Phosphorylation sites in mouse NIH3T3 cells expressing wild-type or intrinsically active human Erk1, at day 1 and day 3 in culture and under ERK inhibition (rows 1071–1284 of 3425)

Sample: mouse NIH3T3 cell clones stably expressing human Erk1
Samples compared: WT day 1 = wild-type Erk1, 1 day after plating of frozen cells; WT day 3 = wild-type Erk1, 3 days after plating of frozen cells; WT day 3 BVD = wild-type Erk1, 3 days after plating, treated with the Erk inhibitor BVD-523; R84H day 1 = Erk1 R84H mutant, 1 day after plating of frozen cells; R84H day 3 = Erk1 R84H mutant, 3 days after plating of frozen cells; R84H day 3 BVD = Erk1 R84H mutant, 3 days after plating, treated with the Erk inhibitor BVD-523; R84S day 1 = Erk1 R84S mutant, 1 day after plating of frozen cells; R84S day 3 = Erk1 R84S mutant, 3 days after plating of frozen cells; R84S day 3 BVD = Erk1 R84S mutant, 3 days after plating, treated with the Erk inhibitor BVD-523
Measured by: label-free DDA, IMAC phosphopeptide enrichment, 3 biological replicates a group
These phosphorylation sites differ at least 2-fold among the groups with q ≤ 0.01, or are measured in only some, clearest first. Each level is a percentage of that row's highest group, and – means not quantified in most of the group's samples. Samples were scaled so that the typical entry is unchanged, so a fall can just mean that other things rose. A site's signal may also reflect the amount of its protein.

gene_name,residue,accession,description,WT day 1,WT day 3,WT day 3 BVD,R84H day 1,R84H day 3,R84H day 3 BVD,R84S day 1,R84S day 3,R84S day 3 BVD
Cybc1,S178,Q3TYS2,Cytochrome b-245 chaperone 1,17,–,100,14,82,100,–,14,59
Scrib,S1284,Q80U72,Protein scribble homolog,100,–,39,48,35,16,100,–,39
Atxn2l,S687,Q7TQH0,Ataxin-2-like protein,–,55,–,68,4,17,100,17,9
Farp1,T24,F8VPU2,"FERM, ARHGEF and pleckstrin domain-containing protein 1",100,81,39,80,33,31,63,45,25
Exosc10,S593,P56960,Exosome complex component 10,95,–,–,80,–,28,100,41,31
Zc3h13,S265,E9Q784,Zinc finger CCCH domain-containing protein 13,16,52,100,23,92,94,40,60,84
Map6,S386,Q7TSJ2,Microtubule-associated protein 6,100,17,–,62,15,–,–,27,–
Mink1,S729,Q9JM52,Misshapen-like kinase 1,72,71,30,100,35,27,78,67,25
Phldb1,S520,Q6PDH0,Pleckstrin homology-like domain family B member 1,35,65,15,81,32,22,100,45,9
Eif4a3,S12,Q91VC3,Eukaryotic initiation factor 4A-III,100,24,29,96,30,40,94,56,37
Abcb1b,S659,P06795,ATP-dependent translocase ABCB1,81,20,–,94,–,–,100,39,–
Lima1,S225,Q9ERG0,LIM domain and actin-binding protein 1,69,90,67,100,69,23,99,74,39
Vcam1,S166,P29533,Vascular cell adhesion protein 1,73,100,99,40,30,28,62,35,44
Ncl,T99,P09405,Nucleolin,44,19,12,89,13,16,100,40,13
Mia3,S1733,Q8BI84,Transport and Golgi organization protein 1 homolog,87,66,34,100,47,43,76,60,26
Ckap5,S1157,A2AGT5,Cytoskeleton-associated protein 5,–,–,–,–,29,20,83,97,100
Pgam1,S31,Q9DBJ1,Phosphoglycerate mutase 1,17,19,28,29,46,41,42,57,100
Wiz,T1049,O88286,Protein Wiz,55,28,23,43,57,15,100,90,12
Nolc1,T600,E9Q5C9,Nucleolar and coiled-body phosphoprotein 1,100,28,13,95,36,37,73,50,37
Dlc1,S86,Q9R0Z9,Rho GTPase-activating protein 7,58,100,–,–,24,–,–,25,20
Ranbp2,S954,Q9ERU9,E3 SUMO-protein ligase RanBP2,100,76,–,87,–,22,58,42,19
Bclaf1,T839,Q8K019,Bcl-2-associated transcription factor 1,47,–,–,100,–,–,70,18,–
Sf3b1,T142,Q99NB9,Splicing factor 3B subunit 1,77,36,30,73,20,36,89,100,40
Tmpo,S422,Q61033,"Lamina-associated polypeptide 2, isoforms alpha/zeta",65,27,27,100,71,73,97,65,70
Mybbp1a,S1244,Q7TPV4,Myb-binding protein 1A,100,45,13,82,26,55,95,63,57
Jcad,S1234,Q5DTX6,Junctional cadherin 5-associated protein,47,75,40,40,25,22,44,100,38
Kif21a,S855,Q9QXL2,Kinesin-like protein KIF21A,52,100,80,27,53,29,34,93,37
Ccdc86,S283,Q9JJ89,Coiled-coil domain-containing protein 86,92,26,32,73,28,36,100,39,39
Ccne1,S385,Q61457,G1/S-specific cyclin-E1,15,58,100,–,–,–,–,33,44
Erbin,S1013,Q80TH2,Erbin,61,100,–,56,34,37,64,83,22
Map4k4,S561,P97820,Mitogen-activated protein kinase kinase kinase kinase 4,40,–,–,100,–,18,68,20,–
Ybx3,S33,Q9JKB3,Y-box-binding protein 3,99,100,28,66,33,21,96,59,33
Maf1,S75,Q9D0U6,Repressor of RNA polymerase III transcription MAF1 homolog,76,100,86,53,36,29,53,64,35
Slc1a5,S518,P51912,Neutral amino acid transporter B(0),–,16,100,16,–,40,29,17,33
Birc6,S485,O88738,Dual E2 ubiquitin-conjugating enzyme/E3 ubiquitin-protein ligase BIRC6,–,13,38,–,44,46,–,20,100
Sh3bp2,S225,Q06649,SH3 domain-binding protein 2,72,94,14,70,–,–,100,70,14
Tcf20,S1047,Q9EPQ8,Transcription factor 20,66,48,27,100,38,36,94,50,37
Bltp1,S3653,A2AAE1,Bridge-like lipid transfer protein family member 1,100,72,–,35,–,18,75,56,–
Mybbp1a,S1280,Q7TPV4,Myb-binding protein 1A,100,36,26,62,42,42,95,63,46
Hnrnpk,S116,P61979,Heterogeneous nuclear ribonucleoprotein K,–,100,45,40,67,11,–,80,24
Add3,S673,Q9QYB5,Gamma-adducin,82,11,17,46,87,78,100,82,96
Rab11fip1,S236,Q9D620,Rab11 family-interacting protein 1,86,100,–,63,–,17,53,49,–
Golga3,S381,P55937,Golgin subfamily A member 3,86,68,45,100,28,32,60,47,27
Tjp2,S988,Q9Z0U1,Tight junction protein 2,46,47,22,96,35,40,–,100,33
Pkp4,S313,Q68FH0,Plakophilin-4,96,100,41,68,36,28,88,81,30
Slx4,S880,Q6P1D7,Structure-specific endonuclease subunit SLX4,35,100,99,28,56,88,23,50,68
Bod1l,S2968,E9Q6J5,Biorientation of chromosomes in cell division protein 1-like 1,100,30,33,81,43,49,82,39,53
Spp1,S271,P10923,Osteopontin,19,28,18,56,100,61,43,49,39
Ncam1,S770,P13595,Neural cell adhesion molecule 1,100,75,50,47,28,10,68,34,28
Osbpl11,T27,Q8CI95,Oxysterol-binding protein-related protein 11,100,–,–,84,–,26,94,31,24
Prex1,S145,Q69ZK0,"Phosphatidylinositol 3,4,5-trisphosphate-dependent Rac exchanger 1 protein",21,20,100,30,38,–,11,20,–
Actn1,T737 and/or S744,Q7TPR4,Alpha-actinin-1,13,18,100,32,33,–,10,27,–
Dtl,S678,Q3TLR7,Denticleless protein homolog,57,10,–,73,–,–,100,19,14
Ncbp3,S410,Q8BZR9,Nuclear cap-binding protein subunit 3,89,64,28,100,29,28,74,53,24
Tcof1,S433,O08784,Treacle protein,12,–,100,10,27,54,–,13,91
Plekhg3,S76,Q4VAC9,Pleckstrin homology domain-containing family G member 3,80,33,–,72,23,26,100,37,30
Hmga2,S104,P52927,High mobility group protein HMGI-C,28,22,19,94,78,100,61,68,78
Baz1a,T1366 and/or S1370,O88379,Bromodomain adjacent to zinc finger domain protein 1A,79,33,–,74,34,22,100,52,28
Cdk12,S302,Q14AX6,Cyclin-dependent kinase 12,30,49,63,12,100,88,39,34,82
Sipa1l1,S1249,Q8C0T5,Signal-induced proliferation-associated 1-like protein 1,72,29,24,100,29,32,97,40,29
Ankrd17,S2037,Q99NH0,Ankyrin repeat domain-containing protein 17,98,52,–,–,17,–,100,48,–
Sh3pxd2a,S1029,O89032,SH3 and PX domain-containing protein 2A,81,100,25,74,26,–,57,93,–
Prpf6,T266,Q91YR7,Pre-mRNA-processing factor 6,38,63,–,63,–,–,38,100,17
Arfgap2,S431,Q99K28,ADP-ribosylation factor GTPase-activating protein 2,64,92,19,42,29,15,75,100,21
Gtse1,S398,Q8R080,G2 and S phase-expressed protein 1,74,–,–,85,15,–,100,–,24
Tnrc6b,S840,Q8BKI2,Trinucleotide repeat-containing gene 6B protein,65,100,–,–,–,–,66,62,16
Mki67,T527,E9PVX6,Proliferation marker protein Ki-67,85,16,25,100,32,50,93,71,50
Ncor2,S750,Q9WU42,Nuclear receptor corepressor 2,16,39,33,–,56,52,13,30,100
Sec16a,S1377,E9QAT4,Protein transport protein Sec16A,–,23,100,–,–,36,–,14,30
Utp14a,S341 and/or S343,Q640M1,U3 small nucleolar RNA-associated protein 14 homolog A,–,13,68,–,–,100,–,32,64
Arid1a,S703,A2BH40,AT-rich interactive domain-containing protein 1A,80,35,33,100,41,25,79,45,22
Tnks1bp1,S1022,P58871,182 kDa tankyrase-1-binding protein,100,47,28,–,36,27,–,55,27
Irs2,S675,P81122,Insulin receptor substrate 2,–,85,49,46,–,18,100,65,33
Cdc25b,S351,P30306,M-phase inducer phosphatase 2,96,32,–,70,40,20,100,59,34
Shc1,S139,P98083,SHC-transforming protein 1,79,90,32,100,17,–,91,55,–
Fnbp1,S299,Q80TY0,Formin-binding protein 1,65,100,49,68,24,32,90,61,34
Baz1b,S361,Q9Z277,Tyrosine-protein kinase BAZ1B,43,64,100,33,69,76,21,82,64
Anln,S180,Q8K298,Anillin,100,30,27,77,42,39,96,61,58
Ahctf1,S1792,Q8CJF7,Protein ELYS,96,21,–,71,27,36,100,40,39
Ctnnd1,S269,P30999,Catenin delta-1,100,66,–,72,33,16,87,93,27
Edc4,S849,Q3UJB9,Enhancer of mRNA-decapping protein 4,86,29,21,98,34,–,100,38,39
Slc16a1,S477,P53986,Monocarboxylate transporter 1,100,26,26,67,32,–,93,57,54
Tfe3,S545,Q64092,Transcription factor E3,–,33,95,41,75,100,25,37,86
Arhgap22,S387,Q8BL80,Rho GTPase-activating protein 22,49,30,23,100,51,70,96,63,39
Mki67,S588,E9PVX6,Proliferation marker protein Ki-67,67,–,–,100,–,–,81,23,–
Kif20a,S542,P97329,Kinesin-like protein KIF20A,69,23,–,95,34,35,100,35,55
Eif4b,S425,Q8BGD9,Eukaryotic translation initiation factor 4B,81,100,66,72,35,26,79,59,34
Gpatch4,S130,Q3TFK5,G patch domain-containing protein 4,100,57,54,100,43,22,92,86,48
Ehd1,S456,Q9WVK4,EH domain-containing protein 1,90,35,30,86,76,56,100,70,80
Ctdspl2,S28,Q8BG15,CTD small phosphatase-like protein 2,98,100,44,86,42,20,76,60,26
Trim47,S591,Q8C0E3,E3 ubiquitin-protein ligase TRIM47,56,100,31,42,53,23,44,52,24
Mxra7,S125,Q9CZH7,Matrix-remodeling-associated protein 7,43,100,33,30,18,14,34,51,–
Nifk,T261,Q91VE6,MKI67 FHA domain-interacting nucleolar phosphoprotein,100,–,–,97,38,29,95,36,27
Nup98,T670,Q6PFD9,Nuclear pore complex protein Nup98-Nup96,98,47,21,100,23,28,84,41,32
Bnip2,S114,O54940,BCL2/adenovirus E1B 19 kDa protein-interacting protein 2,76,100,60,77,40,34,70,74,43
Klf13,S163,Q9JJZ6,Krueppel-like factor 13,22,73,98,43,86,100,–,65,77
Cep55,S40,Q8BT07,Centrosomal protein of 55 kDa,99,95,41,90,34,43,77,100,31
Pi4ka,S1439,E9Q3L2,Phosphatidylinositol 4-kinase alpha,100,68,78,73,–,22,96,31,26
Zdhhc5,S432,Q8VDZ4,Palmitoyltransferase ZDHHC5,100,–,–,–,16,–,100,–,–
Pip5k1a,S453,P70182,Phosphatidylinositol 4-phosphate 5-kinase type-1 alpha,76,72,23,71,23,26,88,100,29
Kif18b,S484,Q6PFD6,Kinesin-like protein KIF18B,100,25,21,94,28,28,87,25,42
Epb41l3,T518,Q9WV92,Band 4.1-like protein 3,100,28,52,96,62,92,87,50,51
Hjurp,S613,Q6PG16,Holliday junction recognition protein,100,–,–,81,–,14,71,20,–
Znf106,T575,O88466,Zinc finger protein 106,89,40,–,100,28,–,77,52,26
Smtn,T440,Q921U8,Smoothelin,94,44,27,52,31,19,100,54,30
Ranbp2,S2088,Q9ERU9,E3 SUMO-protein ligase RanBP2,–,100,–,10,–,–,–,34,–
Rps6ka3,T365,P18654,Ribosomal protein S6 kinase alpha-3,86,100,56,65,52,–,76,67,23
Ncapd2,S1323,Q8K2Z4,Condensin complex subunit 1,100,83,25,79,28,18,95,63,17
Gins2,S182,Q9D600,DNA replication complex GINS protein PSF2,24,33,65,78,85,100,39,74,96
Aff4,S831,Q9ESC8,AF4/FMR2 family member 4,90,95,34,100,17,–,81,62,–
Dnmt1,S150,P13864,DNA (cytosine-5)-methyltransferase 1,100,21,21,77,35,60,88,51,59
Nfatc2ip,S81,O09130,NFATC2-interacting protein,–,–,78,–,67,58,–,10,100
Piezo1,S1385,E2JF22,Piezo-type mechanosensitive ion channel component 1,100,97,38,88,35,17,98,27,15
Arhgef2,S946,Q60875,Rho guanine nucleotide exchange factor 2,–,100,36,–,12,13,–,–,18
Mtcl1,S768,Q3UHU5,Microtubule cross-linking factor 1,48,27,23,100,67,64,81,54,75
Cenpc,S699,P49452,Centromere protein C,96,42,32,100,49,44,95,65,53
Sh3d19,S564,Q91X43,SH3 domain-containing protein 19,83,100,–,–,29,13,88,64,–
Plpp3,S19,Q99JY8,Phospholipid phosphatase 3,90,24,25,100,50,51,74,27,26
Tpr,S453,F6ZDS4,Nucleoprotein TPR,98,57,39,97,24,25,100,53,24
Fn1,S2475,P11276,Fibronectin,71,95,100,20,47,27,49,69,47
Top2a,S1388,Q01320,DNA topoisomerase 2-alpha,94,27,33,100,25,38,84,31,30
Srrm2,S1611,Q8BTI8,Serine/arginine repetitive matrix protein 2,–,–,88,22,52,59,–,13,100
Parva,S4,Q9EPC1,Alpha-parvin,28,18,13,56,23,29,100,30,22
Sub1,S17,P11031,Activated RNA polymerase II transcriptional coactivator p15,17,27,–,–,51,61,11,30,100
Tcof1,S112,O08784,Treacle protein,–,14,100,–,26,–,–,17,43
Hnrnpul2,S224,Q00PI9,Heterogeneous nuclear ribonucleoprotein U-like protein 2,40,–,90,–,100,12,–,79,21
Rrp15,S242,Q9CYX7,RRP15-like protein,100,53,28,94,34,–,92,53,44
Adh5,S247,P28474,Alcohol dehydrogenase class-3,17,–,100,26,20,–,–,–,–
Lima1,S602,Q9ERG0,LIM domain and actin-binding protein 1,58,81,25,93,41,23,100,54,23
Uba1,S835,Q02053,Ubiquitin-like modifier-activating enzyme 1,32,42,76,37,76,100,30,–,88
Rarg,S451,P18911,Retinoic acid receptor gamma,44,75,100,–,56,72,27,48,60
Cdv3,S51,Q4VAA2,Protein CDV3,49,50,45,100,25,24,–,–,25
Kmt2d,S2299,Q6PDK2,Histone-lysine N-methyltransferase 2D,96,88,49,79,45,29,100,98,32
Srrm2,S250,Q8BTI8,Serine/arginine repetitive matrix protein 2,–,24,–,–,87,100,20,–,68
Hdac7,S398,Q8C2B3,Histone deacetylase 7,32,43,44,33,100,72,29,80,72
Gas2l1,S493,Q8JZP9,GAS2-like protein 1,67,85,–,59,–,23,69,100,16
Hcfc1,S1516,Q61191,Host cell factor 1,88,45,35,64,44,44,100,66,47
Cox4i1,S157,P19783,"Cytochrome c oxidase subunit 4 isoform 1, mitochondrial",99,100,58,87,40,–,50,67,20
Gapdh,S264,P16858,Glyceraldehyde-3-phosphate dehydrogenase,37,71,34,20,94,100,28,99,31
Mybbp1a,T1232,Q7TPV4,Myb-binding protein 1A,100,31,21,76,–,49,73,48,54
Camkk1,S74,Q8VBY2,Calcium/calmodulin-dependent protein kinase kinase 1,27,100,–,16,–,–,16,37,–
Srrm2,S2084,Q8BTI8,Serine/arginine repetitive matrix protein 2,81,57,–,100,22,26,93,45,29
Gorasp2,T222,Q99JX3,Golgi reassembly-stacking protein 2,100,77,–,91,40,19,62,50,20
Hnrnpa3,S14,Q8BG05,Heterogeneous nuclear ribonucleoprotein A3,81,18,14,100,–,–,–,–,–
Camkk1,S458,Q8VBY2,Calcium/calmodulin-dependent protein kinase kinase 1,57,100,90,22,46,18,32,86,34
Vcan,S2585,Q62059,Versican core protein,14,22,25,35,55,100,45,45,89
Srrm2,S1849,Q8BTI8,Serine/arginine repetitive matrix protein 2,13,37,60,17,100,87,–,48,83
Ccdc88a,S1719,Q5SNZ0,Girdin,90,40,–,94,–,–,100,25,–
Ptk2,Y397,P34152,Focal adhesion kinase 1,68,100,–,68,–,–,63,44,20
Eva1a,S118,Q91WM6,Protein eva-1 homolog A,100,37,30,50,35,29,50,16,14
Sh3d19,S65,Q91X43,SH3 domain-containing protein 19,78,77,37,100,31,26,93,59,35
Rai14,T249,Q9EP71,Ankycorbin,100,62,–,48,20,–,92,25,–
Atxn2l,S453,Q7TQH0,Ataxin-2-like protein,83,92,29,100,54,28,95,66,35
Kct2,S177,Q8K201,Keratinocyte-associated transmembrane protein 2,100,61,–,36,62,27,–,98,16
Dnm1l,S529,Q8K1M6,Dynamin-1-like protein,33,100,31,46,25,18,29,78,18
Rpl12,S38,P35979,Large ribosomal subunit protein uL11,98,26,32,95,77,55,100,63,62
Aimp1,S107,P31230,Aminoacyl tRNA synthase complex-interacting multifunctional protein 1,100,28,30,89,51,40,78,37,59
Map1b,T1784,P14873,Microtubule-associated protein 1B,71,80,10,54,75,54,77,100,93
Nme2,S122,Q01768,Nucleoside diphosphate kinase B,95,100,–,69,–,–,–,–,15
Specc1l,S888,Q2KN98,Cytospin-A,43,100,25,41,–,–,53,54,–
Miga2,S276,Q8BK03,Mitoguardin 2,100,58,51,73,39,37,70,51,26
Tns2,S120,Q8CGB6,Tensin-2,72,100,42,47,30,33,48,94,26
Mbd3,S85,Q9Z2D8,Methyl-CpG-binding domain protein 3,64,91,–,100,–,–,80,–,23
Bbx,S159,Q8VBW5,HMG box transcription factor BBX,77,49,16,94,–,34,100,73,–
Usp4,S680,P35123,Ubiquitin carboxyl-terminal hydrolase 4,43,59,84,42,95,100,17,23,83
Nup214,S637,Q80U93,Nuclear pore complex protein Nup214,100,35,21,76,26,37,78,68,25
Zdhhc8,S523,Q5Y5T5,Palmitoyltransferase ZDHHC8,100,89,36,78,25,32,87,62,26
Cobll1,S1215,Q3UMF0,Cordon-bleu protein-like 1,88,95,49,79,32,35,68,100,35
Flna,S1010,Q8BTM8,Filamin-A,74,68,50,64,38,26,100,71,51
Csnk2b,S209,P67871,Casein kinase II subunit beta,60,32,34,–,64,22,100,56,23
Washc2,S1067,Q6PGL7,WASH complex subunit 2,–,24,100,24,56,–,23,13,–
Atf1,S196,P81269,Cyclic AMP-dependent transcription factor ATF-1,60,24,–,82,41,31,100,46,32
Srrm2,S1668,Q8BTI8,Serine/arginine repetitive matrix protein 2,14,39,88,21,96,59,15,55,100
Tnk2,S772,O54967,Activated CDC42 kinase 1,93,80,45,100,38,39,80,71,23
Nfib,S284,P97863,Nuclear factor 1 B-type,14,–,–,88,100,–,–,–,–
Zc3h13,T263,E9Q784,Zinc finger CCCH domain-containing protein 13,17,54,100,25,92,91,45,62,84
Aff1,S132,O88573,AF4/FMR2 family member 1,96,100,83,82,35,29,46,60,30
Srrm2,S1508,Q8BTI8,Serine/arginine repetitive matrix protein 2,43,55,79,31,100,90,42,63,97
Emg1,S16,O35130,Ribosomal RNA small subunit methyltransferase NEP1,94,90,34,96,21,–,100,71,–
Hsp90ab1,S226,P11499,Heat shock protein HSP 90-beta,18,12,25,14,29,100,12,25,27
Nfic,S343,P70255,Nuclear factor 1 C-type,67,67,24,76,35,25,100,74,37
Sox6,S442,P40645,Transcription factor SOX-6,–,–,100,–,18,27,–,12,34
Cavin1,T304,O54724,Caveolae-associated protein 1,62,54,15,100,18,19,79,21,26
Prpf40a,S929,Q9R1C7,Pre-mRNA-processing factor 40 homolog A,–,21,38,–,85,61,15,22,100
Synpo,S118,Q8CC35,Synaptopodin,–,35,–,100,17,–,74,–,–
Scaf1,S821,Q5U4C3,"Splicing factor, arginine/serine-rich 19",77,100,45,88,33,37,88,86,34
Epb41l3,T64,Q9WV92,Band 4.1-like protein 3,82,34,28,82,–,25,100,40,35
Wrnip1,T116,Q91XU0,ATPase WRNIP1,81,72,37,100,–,31,92,82,46
Arpp19,S23,P56212,cAMP-regulated phosphoprotein 19,99,38,27,95,69,75,100,70,96
Hexim1,S103,Q8R409,Protein HEXIM1,32,73,81,46,90,90,49,74,100
Mcm3,S668,P25206,DNA replication licensing factor MCM3,23,51,100,36,92,88,30,53,83
Eif3c,S166,Q8R1B4,Eukaryotic translation initiation factor 3 subunit C,52,41,86,47,68,100,15,50,61
Ppp1r7,S12,Q3UM45,Protein phosphatase 1 regulatory subunit 7,–,20,–,38,64,75,–,30,100
Cdkn1a,S78,P39689,Cyclin-dependent kinase inhibitor 1,53,19,20,100,38,35,88,66,65
Orc1,S276,Q9Z1N2,Origin recognition complex subunit 1,83,27,28,99,–,55,100,61,50
Larp1,T626,Q6ZQ58,La-related protein 1,36,70,70,45,100,73,24,72,84
Apba1,S84,B2RUJ5,Amyloid-beta A4 precursor protein-binding family A member 1,49,72,100,–,35,52,19,19,32
Tnks1bp1,S1028,P58871,182 kDa tankyrase-1-binding protein,–,–,–,87,89,13,100,42,10
Ltv1,S17,Q6NSQ7,Protein LTV1 homolog,91,49,–,97,–,–,100,28,–
Prkd1,S916,Q62101,Serine/threonine-protein kinase D1,19,42,32,31,100,40,30,80,28
Phrf1,S867,A6H619,PHD and RING finger domain-containing protein 1,89,61,30,100,36,37,83,61,40
Akap1,S103,O08715,"A-kinase anchor protein 1, mitochondrial",92,71,33,93,47,46,100,47,37
Casp8ap2,S560,Q9WUF3,CASP8-associated protein 2,74,24,26,86,43,43,100,55,43
Tbc1d4,S673,Q8BYJ6,TBC1 domain family member 4,89,51,–,100,–,–,76,–,25
Sdhaf4,S56,Q8BTE0,"Succinate dehydrogenase assembly factor 4, mitochondrial",20,–,34,–,51,100,–,53,67
Rai14,S399,Q9EP71,Ankycorbin,76,–,61,65,42,–,100,12,59
Cd2ap,S404,Q9JLQ0,CD2-associated protein,100,44,26,73,40,32,86,52,49
Arhgef2,S940,Q60875,Rho guanine nucleotide exchange factor 2,20,17,100,17,44,70,11,31,90
Nr3c1,T168,P06537,Glucocorticoid receptor,88,100,50,60,29,21,42,28,23
Nup98,S623,Q6PFD9,Nuclear pore complex protein Nup98-Nup96,100,83,43,72,44,33,79,80,46
Nup133,S71,Q8R0G9,Nuclear pore complex protein Nup133,94,39,–,96,–,25,100,38,33
Dlc1,S406,Q9R0Z9,Rho GTPase-activating protein 7,70,100,28,–,–,15,–,–,–
Ddhd2,S447,Q80Y98,Triacylglycerol hydrolase DDHD2,30,70,73,42,100,41,36,60,40
Il16,S917,O54824,Pro-interleukin-16,30,43,–,33,77,100,41,72,67